Kidney metabolites in mice after sham surgery, unilateral ischemia-reperfusion, or ischemia-reperfusion with FG-4592 (negative-mode LC-MS)

Adult male C57BL/6 mice had the right renal pedicle clamped for 45 minutes to cause ischemia-reperfusion injury, a model of the transition from acute to chronic kidney disease, or underwent sham surgery. From day 3, injured mice received daily intraperitoneal FG-4592 (roxadustat, 10 mg/kg) or vehicle for a week. FG-4592 inhibits prolyl hydroxylases and so stabilizes hypoxia-inducible factors, and is used clinically against anemia. Kidneys were collected on day 10 and profiled by untargeted reversed-phase LC-MS in negative ion mode.

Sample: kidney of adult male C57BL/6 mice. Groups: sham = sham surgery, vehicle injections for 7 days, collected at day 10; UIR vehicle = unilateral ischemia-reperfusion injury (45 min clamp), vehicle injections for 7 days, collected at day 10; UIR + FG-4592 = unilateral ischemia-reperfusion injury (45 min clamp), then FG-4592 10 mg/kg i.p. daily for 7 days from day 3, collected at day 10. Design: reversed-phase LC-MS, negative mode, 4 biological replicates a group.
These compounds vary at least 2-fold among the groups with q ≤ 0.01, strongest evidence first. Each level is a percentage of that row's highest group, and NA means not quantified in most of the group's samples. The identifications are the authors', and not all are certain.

- Inosine — sham = 100, UIR vehicle = 10, UIR + FG-4592 = 16
- Arabitol — sham = 100, UIR vehicle = 12, UIR + FG-4592 = 16
- TXB2 — sham = 7, UIR vehicle = 100, UIR + FG-4592 = 44
- 4-Pyridoxic acid — sham = 100, UIR vehicle = 12, UIR + FG-4592 = 18
- FAD — sham = 100, UIR vehicle = 13, UIR + FG-4592 = 32
- ADP-ribose — sham = 100, UIR vehicle = 5, UIR + FG-4592 = 16
- Adenosine — sham = 100, UIR vehicle = 27, UIR + FG-4592 = 25
- 15-Deoxy-delta-12,14-PGJ2 — sham = 14, UIR vehicle = 100, UIR + FG-4592 = 48
- N-Acetylphenylalanine — sham = 100, UIR vehicle = 19, UIR + FG-4592 = 24
- Ribulose 5-phosphate — sham = 100, UIR vehicle = 32, UIR + FG-4592 = 37
- Deoxyinosine — sham = 100, UIR vehicle = 18, UIR + FG-4592 = 44
- FMN — sham = 100, UIR vehicle = 20, UIR + FG-4592 = 32
- Docosahexaenoic acid — sham = 100, UIR vehicle = 22, UIR + FG-4592 = 21
- Arachidonic acid — sham = 100, UIR vehicle = 56, UIR + FG-4592 = 28
- Adenine — sham = 100, UIR vehicle = 33, UIR + FG-4592 = 43
- 14,15-DiHETrE — sham = 100, UIR vehicle = 35, UIR + FG-4592 = 33
- Citrulline — sham = 41, UIR vehicle = 89, UIR + FG-4592 = 100
- 5-KETE — sham = 41, UIR vehicle = 100, UIR + FG-4592 = 98

Purine nucleosides and bases (inosine, adenosine, deoxyinosine, adenine) and the flavin cofactors FAD and FMN are highest in sham kidneys and lower in both injured groups. The eicosanoids thromboxane B2 and 15-deoxy-delta-12,14-prostaglandin J2 peak in vehicle-treated injured kidneys and are intermediate with FG-4592, while citrulline is higher in both injured groups. Injured kidneys at this stage contain inflammatory infiltrates and developing fibrosis, so part of these differences may reflect changes in cell composition.